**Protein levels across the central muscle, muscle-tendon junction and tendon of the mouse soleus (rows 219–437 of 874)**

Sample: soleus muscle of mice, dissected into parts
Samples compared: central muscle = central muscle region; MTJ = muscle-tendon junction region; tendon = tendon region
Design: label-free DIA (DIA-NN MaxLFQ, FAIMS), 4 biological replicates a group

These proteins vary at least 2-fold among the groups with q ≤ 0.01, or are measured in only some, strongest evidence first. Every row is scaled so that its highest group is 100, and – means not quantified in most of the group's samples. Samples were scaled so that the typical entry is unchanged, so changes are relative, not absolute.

Rpn1 (Dolichyl-diphosphooligosaccharide--protein glycosyltransferase subunit 1): central muscle = 27, MTJ = 37, tendon = 100; Ganab (Neutral alpha-glucosidase AB): central muscle = 11, MTJ = 18, tendon = 100; Pdcd6 (Programmed cell death protein 6): central muscle = 21, MTJ = 30, tendon = 100; Capns1 (Calpain small subunit 1): central muscle = 19, MTJ = 31, tendon = 100; Add1 (Alpha-adducin): central muscle = 19, MTJ = 24, tendon = 100; Hdgfl3 (Hepatoma-derived growth factor-related protein 3): central muscle = 26, MTJ = 33, tendon = 100; Col1a2 (Collagen alpha-2(I) chain): central muscle = 17, MTJ = 30, tendon = 100; Serpinf2 (Alpha-2-antiplasmin): central muscle = 34, MTJ = 17, tendon = 100; Tmem126a (Transmembrane protein 126A): central muscle = 96, MTJ = 100, tendon = 23; Tacc2 (Transforming acidic coiled-coil-containing protein 2): central muscle = 100, MTJ = 89, tendon = 28; Nfkb1 (Nuclear factor NF-kappa-B p105 subunit): central muscle = 24, MTJ = 47, tendon = 100; Pygb (Glycogen phosphorylase, brain form): central muscle = 24, MTJ = 50, tendon = 100; Lman2 (Vesicular integral-membrane protein VIP36): central muscle = 28, MTJ = 33, tendon = 100; Klkb1 (Plasma kallikrein): central muscle = 37, MTJ = 20, tendon = 100; Akap12 (A-kinase anchor protein 12): central muscle = 28, MTJ = 31, tendon = 100; Gart (Trifunctional purine biosynthetic protein adenosine-3): central muscle = 100, MTJ = 78, tendon = 27; Lmcd1 (LIM and cysteine-rich domains protein 1): central muscle = 100, MTJ = 89, tendon = 16; Nfib (Nuclear factor 1 B-type): central muscle = 10, MTJ = 14, tendon = 100; Ppif (Peptidyl-prolyl cis-trans isomerase F, mitochondrial): central muscle = 100, MTJ = 60, tendon = 17; Tnnc2 (Troponin C, skeletal muscle): central muscle = 100, MTJ = 66, tendon = 22; Cavin3 (Caveolae-associated protein 3): central muscle = 22, MTJ = 29, tendon = 100.
Ap2b1 (AP-2 complex subunit beta): central muscle = 24, MTJ = 34, tendon = 100; Pcyt2 (Ethanolamine-phosphate cytidylyltransferase): central muscle = 100, MTJ = 91, tendon = 26; Sms (Spermine synthase): central muscle = 100, MTJ = 89, tendon = 19; Flnb (Filamin-B): central muscle = 32, MTJ = 39, tendon = 100; Rpl23a (Large ribosomal subunit protein uL23): central muscle = 100, MTJ = 86, tendon = 27; Lyrm4 (LYR motif-containing protein 4): central muscle = 100, MTJ = 70, tendon = 25; Alpl (Alkaline phosphatase, tissue-nonspecific isozyme): central muscle = 32, MTJ = 29, tendon = 100; Ensa (Alpha-endosulfine): central muscle = 100, MTJ = 71, tendon = 16; Mapre3 (Microtubule-associated protein RP/EB family member 3): central muscle = 100, MTJ = 66, tendon = 20; Cox5a (Cytochrome c oxidase subunit 5A, mitochondrial): central muscle = 100, MTJ = 82, tendon = 23; Micos13 (MICOS complex subunit MIC13): central muscle = 100, MTJ = 80, tendon = 30; Dab2 (Disabled homolog 2): central muscle = 28, MTJ = 32, tendon = 100; Mapt (Microtubule-associated protein tau): central muscle = 94, MTJ = 100, tendon = 22; Cd200 (OX-2 membrane glycoprotein): central muscle = 34, MTJ = 22, tendon = 100; Klc2 (Kinesin light chain 2): central muscle = 100, MTJ = 86, tendon = 26; Ankrd2 (Ankyrin repeat domain-containing protein 2): central muscle = 100, MTJ = 95, tendon = 21; Marcks (Myristoylated alanine-rich C-kinase substrate): central muscle = 24, MTJ = 37, tendon = 100; Pcmt1 (Protein-L-isoaspartate(D-aspartate) O-methyltransferase): central muscle = 100, MTJ = 63, tendon = 19; Ca2 (Carbonic anhydrase 2): central muscle = 43, MTJ = 23, tendon = 100; Aldh1l1 (Cytosolic 10-formyltetrahydrofolate dehydrogenase): central muscle = 27, MTJ = 27, tendon = 100; Cpped1 (Serine/threonine-protein phosphatase CPPED1): central muscle = 100, MTJ = 95, tendon = 23.
Coq8a (Atypical kinase COQ8A, mitochondrial): central muscle = 81, MTJ = 100, tendon = 24; Apool (MICOS complex subunit Mic27): central muscle = 100, MTJ = 83, tendon = 28; Lmna (Prelamin-A/C): central muscle = 28, MTJ = 36, tendon = 100; Speg (Striated muscle-specific serine/threonine-protein kinase): central muscle = 100, MTJ = 88, tendon = 20; Idh3a (Isocitrate dehydrogenase [NAD] subunit alpha, mitochondrial): central muscle = 100, MTJ = 71, tendon = 26; Tkt (Transketolase): central muscle = 25, MTJ = 30, tendon = 100; Serpina6 (Corticosteroid-binding globulin): central muscle = 47, MTJ = 15, tendon = 100; Ndufs2 (NADH dehydrogenase [ubiquinone] iron-sulfur protein 2, mitochondrial): central muscle = 100, MTJ = 88, tendon = 26; Jam3 (Junctional adhesion molecule C): central muscle = 20, MTJ = 20, tendon = 100; Rcn1 (Reticulocalbin-1): central muscle = 31, MTJ = 44, tendon = 100; Gatad2b (Transcriptional repressor p66-beta): central muscle = 14, MTJ = 39, tendon = 100; Epb41l2 (Band 4.1-like protein 2): central muscle = 29, MTJ = 37, tendon = 100; Zyx (Zyxin): central muscle = 31, MTJ = 29, tendon = 100; C4b (Complement C4-B): central muscle = 31, MTJ = 21, tendon = 100; Cyb5a (Cytochrome b5): central muscle = 21, MTJ = 24, tendon = 100; Ctsz (Cathepsin Z): central muscle = 27, MTJ = 27, tendon = 100; Hrg (Histidine-rich glycoprotein): central muscle = 73, MTJ = 27, tendon = 100; Ube2b (Ubiquitin-conjugating enzyme E2 B): central muscle = 100, MTJ = 77, tendon = 20; Nexn (Nexilin): central muscle = 100, MTJ = 88, tendon = 26; Stx4 (Syntaxin-4): central muscle = 38, MTJ = 30, tendon = 100; Ldb3 (LIM domain-binding protein 3): central muscle = 100, MTJ = 76, tendon = 20.
Vcl (Vinculin): central muscle = 33, MTJ = 40, tendon = 100; Tpm3 (Tropomyosin alpha-3 chain): central muscle = 100, MTJ = 95, tendon = 26; Ciapin1 (Anamorsin): central muscle = 98, MTJ = 100, tendon = 28; Ppic (Peptidyl-prolyl cis-trans isomerase C): central muscle = 26, MTJ = 47, tendon = 100; Fkbp3 (Peptidyl-prolyl cis-trans isomerase FKBP3): central muscle = 89, MTJ = 100, tendon = 17; Ampd3 (AMP deaminase 3): central muscle = 100, MTJ = 70, tendon = 27; Myoz1 (Myozenin-1): central muscle = 100, MTJ = 33, tendon = 19; Echs1 (Enoyl-CoA hydratase, mitochondrial): central muscle = 100, MTJ = 76, tendon = 31; Niban1 (Protein Niban 1): central muscle = 27, MTJ = 45, tendon = 100; Idh2 (Isocitrate dehydrogenase [NADP], mitochondrial): central muscle = 100, MTJ = 91, tendon = 26; Calr (Calreticulin): central muscle = 27, MTJ = 38, tendon = 100; Anxa3 (Annexin A3): central muscle = 27, MTJ = 38, tendon = 100; Sars1 (Serine--tRNA ligase, cytoplasmic): central muscle = 100, MTJ = 87, tendon = 27; Slmap (Sarcolemmal membrane-associated protein): central muscle = 95, MTJ = 100, tendon = 25; Bcap31 (B-cell receptor-associated protein 31): central muscle = 23, MTJ = 31, tendon = 100; Pcp4l1 (Purkinje cell protein 4-like protein 1): central muscle = 100, MTJ = 48, tendon = 18; Fkbp7 (Peptidyl-prolyl cis-trans isomerase FKBP7): central muscle = 31, MTJ = 41, tendon = 100; Tfam (Transcription factor A, mitochondrial): central muscle = 95, MTJ = 100, tendon = 23; Ndufa2 (NADH dehydrogenase [ubiquinone] 1 alpha subcomplex subunit 2): central muscle = 100, MTJ = 85, tendon = 24; Atp1a2 (Sodium/potassium-transporting ATPase subunit alpha-2): central muscle = 100, MTJ = 85, tendon = 25; Apoo (MICOS complex subunit Mic26): central muscle = 100, MTJ = 91, tendon = 25.
Flot2 (Flotillin-2): central muscle = 27, MTJ = 39, tendon = 100; Phpt1 (14 kDa phosphohistidine phosphatase): central muscle = 100, MTJ = 69, tendon = 23; Dhrs7 (Dehydrogenase/reductase SDR family member 7): central muscle = 29, MTJ = 35, tendon = 100; Coro1c (Coronin-1C): central muscle = 33, MTJ = 55, tendon = 100; Ppp1r8 (Nuclear inhibitor of protein phosphatase 1): central muscle = 19, MTJ = 57, tendon = 100; Mrpl49 (Large ribosomal subunit protein mL49): central muscle = 100, MTJ = 84, tendon = 27; Ddah2 (Putative hydrolase DDAH2): central muscle = 26, MTJ = 29, tendon = 100; Hdac1 (Histone deacetylase 1): central muscle = 31, MTJ = 23, tendon = 100; Txndc5 (Thioredoxin domain-containing protein 5): central muscle = 27, MTJ = 34, tendon = 100; Oxsr1 (Serine/threonine-protein kinase OSR1): central muscle = 100, MTJ = 76, tendon = 30; Eml2 (Echinoderm microtubule-associated protein-like 2): central muscle = 100, MTJ = 35, tendon = 17; Pbxip1 (Pre-B-cell leukemia transcription factor-interacting protein 1): central muscle = 100, MTJ = 69, tendon = 30; Mb (Myoglobin): central muscle = 100, MTJ = 96, tendon = 27; Ak2 (Adenylate kinase 2, mitochondrial): central muscle = 24, MTJ = 28, tendon = 100; Arrb1 (Beta-arrestin-1): central muscle = 21, MTJ = 33, tendon = 100; Col6a2 (Collagen alpha-2(VI) chain): central muscle = 24, MTJ = 39, tendon = 100; Capzb (F-actin-capping protein subunit beta): central muscle = 100, MTJ = 85, tendon = 21; Inpp4b (Type II inositol 3,4-bisphosphate 4-phosphatase): central muscle = 81, MTJ = 100, tendon = 29; Postn (Periostin): central muscle = 25, MTJ = 100, tendon = 90; Abcf2 (ATP-binding cassette sub-family F member 2): central muscle = 100, MTJ = 96, tendon = 32; Clip1 (CAP-Gly domain-containing linker protein 1): central muscle = 100, MTJ = 96, tendon = 31.
Tma7 (Translation machinery-associated protein 7): central muscle = 100, MTJ = 53, tendon = 16; Bag3 (BAG family molecular chaperone regulator 3): central muscle = 83, MTJ = 100, tendon = 26; Mtres1 (Mitochondrial transcription rescue factor 1): central muscle = 100, MTJ = 97, tendon = 28; Coa7 (Cytochrome c oxidase assembly factor 7): central muscle = 100, MTJ = 86, tendon = 34; Hsd17b4 (Peroxisomal multifunctional enzyme type 2): central muscle = 24, MTJ = 55, tendon = 100; Fam210a (Protein FAM210A): central muscle = 100, MTJ = 75, tendon = 17; Jsrp1 (Junctional sarcoplasmic reticulum protein 1): central muscle = 100, MTJ = 70, tendon = 21; Dynlrb1 (Dynein light chain roadblock-type 1): central muscle = 100, MTJ = 54, tendon = 15; Alb (Albumin): central muscle = 39, MTJ = 29, tendon = 100; Rab1a (Ras-related protein Rab-1A): central muscle = 33, MTJ = 34, tendon = 100; Ndufb9 (NADH dehydrogenase [ubiquinone] 1 beta subcomplex subunit 9): central muscle = 100, MTJ = 94, tendon = 27; Hip1 (Huntingtin-interacting protein 1): central muscle = 31, MTJ = 50, tendon = 100; Coro1b (Coronin-1B): central muscle = 29, MTJ = 38, tendon = 100; Ttr (Transthyretin): central muscle = 77, MTJ = 25, tendon = 100; Jph2 (Junctophilin-2): central muscle = 100, MTJ = 60, tendon = 19; Itpr1 (Inositol 1,4,5-trisphosphate-gated calcium channel ITPR1): central muscle = 100, MTJ = 42, tendon = 18; Bnip3 (BCL2/adenovirus E1B 19 kDa protein-interacting protein 3): central muscle = 93, MTJ = 100, tendon = 28; Mix23 (Protein MIX23): central muscle = 100, MTJ = 87, tendon = 34; Numa1 (Nuclear mitotic apparatus protein 1): central muscle = 31, MTJ = 36, tendon = 100; Dhrs1 (Dehydrogenase/reductase SDR family member 1): central muscle = 18, MTJ = 46, tendon = 100; Tnni2 (Troponin I, fast skeletal muscle): central muscle = 88, MTJ = 100, tendon = 19.
Arhgef10l (Rho guanine nucleotide exchange factor 10-like protein): central muscle = 23, MTJ = 49, tendon = 100; Xdh (Xanthine dehydrogenase/oxidase): central muscle = 32, MTJ = 40, tendon = 100; Aebp1 (Adipocyte enhancer-binding protein 1): central muscle = 25, MTJ = 47, tendon = 100; Pdap1 (28 kDa heat- and acid-stable phosphoprotein): central muscle = 100, MTJ = 69, tendon = 31; Arpc4 (Actin-related protein 2/3 complex subunit 4): central muscle = 35, MTJ = 48, tendon = 100; Etfa (Electron transfer flavoprotein subunit alpha, mitochondrial): central muscle = 100, MTJ = 80, tendon = 32; Aldh9a1 (4-trimethylaminobutyraldehyde dehydrogenase): central muscle = 31, MTJ = 42, tendon = 100; Atp5f1e (ATP synthase F(1) complex subunit epsilon, mitochondrial): central muscle = 100, MTJ = 96, tendon = 26; Jph1 (Junctophilin-1): central muscle = 100, MTJ = 69, tendon = 21; Rtn4ip1 (NAD(P)H oxidoreductase RTN4IP1, mitochondrial): central muscle = 100, MTJ = 85, tendon = 26; Ndufb11 (NADH dehydrogenase [ubiquinone] 1 beta subcomplex subunit 11, mitochondrial): central muscle = 100, MTJ = 98, tendon = 34; Ca1 (Carbonic anhydrase 1): central muscle = 68, MTJ = 24, tendon = 100; Apoa1 (Apolipoprotein A-I): central muscle = 72, MTJ = 33, tendon = 100; Lipe (Hormone-sensitive lipase): central muscle = 26, MTJ = 26, tendon = 100; Pdia3 (Protein disulfide-isomerase A3): central muscle = 34, MTJ = 48, tendon = 100; Hspa12a (Heat shock 70 kDa protein 12A): central muscle = 31, MTJ = 34, tendon = 100; Map2k6 (Dual specificity mitogen-activated protein kinase kinase 6): central muscle = 100, MTJ = 98, tendon = 25; Pitpnb (Phosphatidylinositol transfer protein beta isoform): central muscle = 27, MTJ = 43, tendon = 100; M6pr (Cation-dependent mannose-6-phosphate receptor): central muscle = 27, MTJ = 24, tendon = 100; Acadl (Long-chain specific acyl-CoA dehydrogenase, mitochondrial): central muscle = 100, MTJ = 79, tendon = 30; Sptan1 (Spectrin alpha chain, non-erythrocytic 1): central muscle = 35, MTJ = 40, tendon = 100.
Pfdn1 (Prefoldin subunit 1): central muscle = 100, MTJ = 52, tendon = 17; Ndufa8 (NADH dehydrogenase [ubiquinone] 1 alpha subcomplex subunit 8): central muscle = 100, MTJ = 84, tendon = 29; Trdn (Triadin): central muscle = 100, MTJ = 89, tendon = 27; Rack1 (Small ribosomal subunit protein RACK1): central muscle = 29, MTJ = 63, tendon = 100; Ppp1r12b (Protein phosphatase 1 regulatory subunit 12B): central muscle = 100, MTJ = 81, tendon = 34; Btf3l4 (Transcription factor BTF3 homolog 4): central muscle = 100, MTJ = 83, tendon = 33; Sec23a (Protein transport protein Sec23A): central muscle = 36, MTJ = 38, tendon = 100; Tf (Serotransferrin): central muscle = 58, MTJ = 29, tendon = 100; Btf3 (Transcription factor BTF3): central muscle = 100, MTJ = 65, tendon = 30; Dlat (Dihydrolipoyllysine-residue acetyltransferase component of pyruvate dehydrogenase complex, mitochondrial): central muscle = 100, MTJ = 86, tendon = 34; Fgb (Fibrinogen beta chain): central muscle = 46, MTJ = 24, tendon = 100; Atp1b1 (Sodium/potassium-transporting ATPase subunit beta-1): central muscle = 92, MTJ = 100, tendon = 26; Vdac1 (Non-selective voltage-gated ion channel VDAC1): central muscle = 100, MTJ = 84, tendon = 33; Kank2 (KN motif and ankyrin repeat domain-containing protein 2): central muscle = 23, MTJ = 34, tendon = 100; Synpo (Synaptopodin): central muscle = 100, MTJ = 67, tendon = 26; Ybx3 (Y-box-binding protein 3): central muscle = 100, MTJ = 94, tendon = 29; Pon2 (Serum paraoxonase/arylesterase 2): central muscle = 35, MTJ = 27, tendon = 100; Sec22b (Vesicle-trafficking protein SEC22b): central muscle = 23, MTJ = 41, tendon = 100; Map1b (Microtubule-associated protein 1B): central muscle = 34, MTJ = 49, tendon = 100; Dnajc19 (Mitochondrial import inner membrane translocase subunit TIM14): central muscle = 100, MTJ = 81, tendon = 33; Clpb (Mitochondrial disaggregase): central muscle = 100, MTJ = 91, tendon = 37.
Gm2a (Ganglioside GM2 activator): central muscle = 51, MTJ = 26, tendon = 100; Diaph1 (Protein diaphanous homolog 1): central muscle = 100, MTJ = 69, tendon = 36; Fga (Fibrinogen alpha chain): central muscle = 54, MTJ = 31, tendon = 100; Pdia6 (Protein disulfide-isomerase A6): central muscle = 16, MTJ = 23, tendon = 100; Glrx3 (Glutaredoxin-3): central muscle = 100, MTJ = 78, tendon = 36; Sucla2 (Succinate--CoA ligase [ADP-forming] subunit beta, mitochondrial): central muscle = 100, MTJ = 86, tendon = 30; Serpina1a/Serpina1c (Alpha-1-antitrypsin 1-1): central muscle = 41, MTJ = 22, tendon = 100; Tnnc1 (Troponin C, slow skeletal and cardiac muscles): central muscle = 100, MTJ = 96, tendon = 24; Trim28 (Transcription intermediary factor 1-beta): central muscle = 36, MTJ = 47, tendon = 100; Ppm1a (Protein phosphatase 1A): central muscle = 100, MTJ = 81, tendon = 31; Mtarc2 (Mitochondrial amidoxime reducing component 2): central muscle = 33, MTJ = 41, tendon = 100; Smtn (Smoothelin): central muscle = 100, MTJ = 72, tendon = 25; Rpl28 (Large ribosomal subunit protein eL28): central muscle = 22, MTJ = 15, tendon = 100; Myl4 (Myosin light chain 4): central muscle = 100, MTJ = 72, tendon = 30; Cyb5r3 (NADH-cytochrome b5 reductase 3): central muscle = 31, MTJ = 37, tendon = 100; Slc25a5 (ADP/ATP translocase 2): central muscle = 30, MTJ = 64, tendon = 100; Hnrnpdl (Heterogeneous nuclear ribonucleoprotein D-like): central muscle = 100, MTJ = 87, tendon = 31; Etfdh (Electron transfer flavoprotein-ubiquinone oxidoreductase, mitochondrial): central muscle = 100, MTJ = 89, tendon = 34; Hprt1 (Hypoxanthine-guanine phosphoribosyltransferase): central muscle = 33, MTJ = 32, tendon = 100; Itga7 (Integrin alpha-7): central muscle = 26, MTJ = 87, tendon = 100; Acot13 (Acyl-coenzyme A thioesterase 13): central muscle = 28, MTJ = 26, tendon = 100.
Mcam (Cell surface glycoprotein MUC18): central muscle = 24, MTJ = 25, tendon = 100; Copa (Coatomer subunit alpha): central muscle = 32, MTJ = 61, tendon = 100; Ube2v1 (Ubiquitin-conjugating enzyme E2 variant 1): central muscle = 100, MTJ = 90, tendon = 31; Cab39 (Calcium-binding protein 39): central muscle = 100, MTJ = 86, tendon = 30; Tnnt1 (Troponin T, slow skeletal muscle): central muscle = 100, MTJ = 60, tendon = 22; Taco1 (Translational activator of cytochrome c oxidase 1): central muscle = 100, MTJ = 84, tendon = 27; Hspb2 (Heat shock protein beta-2): central muscle = 100, MTJ = 65, tendon = 23; Tmem30a (Cell cycle control protein 50A): central muscle = 32, MTJ = 34, tendon = 100; Padi2 (Protein-arginine deiminase type-2): central muscle = 100, MTJ = 76, tendon = 30; Arpc5 (Actin-related protein 2/3 complex subunit 5): central muscle = 38, MTJ = 52, tendon = 100; Tomm20 (Mitochondrial import receptor subunit TOM20 homolog): central muscle = 100, MTJ = 82, tendon = 38; Lactb2 (Endoribonuclease LACTB2): central muscle = 100, MTJ = 97, tendon = 32; Ywhab (14-3-3 protein beta/alpha): central muscle = 34, MTJ = 36, tendon = 100; Myh9 (Myosin-9): central muscle = 38, MTJ = 49, tendon = 100; Dnaja3 (DnaJ homolog subfamily A member 3, mitochondrial): central muscle = 100, MTJ = 74, tendon = 36; Gorasp2 (Golgi reassembly-stacking protein 2): central muscle = 34, MTJ = 30, tendon = 100; Col5a1 (Collagen alpha-1(V) chain): central muscle = 24, MTJ = 26, tendon = 100; Ftl1 (Ferritin light chain 1): central muscle = 32, MTJ = 33, tendon = 100; Scarb2 (Lysosome membrane protein 2): central muscle = 32, MTJ = 44, tendon = 100; Mylk2 (Myosin light chain kinase 2, skeletal/cardiac muscle): central muscle = 100, MTJ = 77, tendon = 32; Synpo2l (Synaptopodin 2-like protein): central muscle = 100, MTJ = 78, tendon = 34.
Fhl1 (Four and a half LIM domains protein 1): central muscle = 100, MTJ = 67, tendon = 21; Rpl15 (Large ribosomal subunit protein eL15): central muscle = 100, MTJ = 63, tendon = 32; Snrpa1 (U2 small nuclear ribonucleoprotein A'): central muscle = 34, MTJ = 45, tendon = 100; Mrpl44 (Large ribosomal subunit protein mL44): central muscle = 100, MTJ = 85, tendon = 30; Ndrg2 (Protein NDRG2): central muscle = 89, MTJ = 100, tendon = 30; Mrps31 (Small ribosomal subunit protein mS31): central muscle = 100, MTJ = 99, tendon = 31; Entpd1 (Ectonucleoside triphosphate diphosphohydrolase 1): central muscle = 30, MTJ = 46, tendon = 100; Pdha1 (Pyruvate dehydrogenase E1 component subunit alpha, somatic form, mitochondrial): central muscle = 100, MTJ = 93, tendon = 34; Cuta (Protein CutA): central muscle = 100, MTJ = 52, tendon = 26.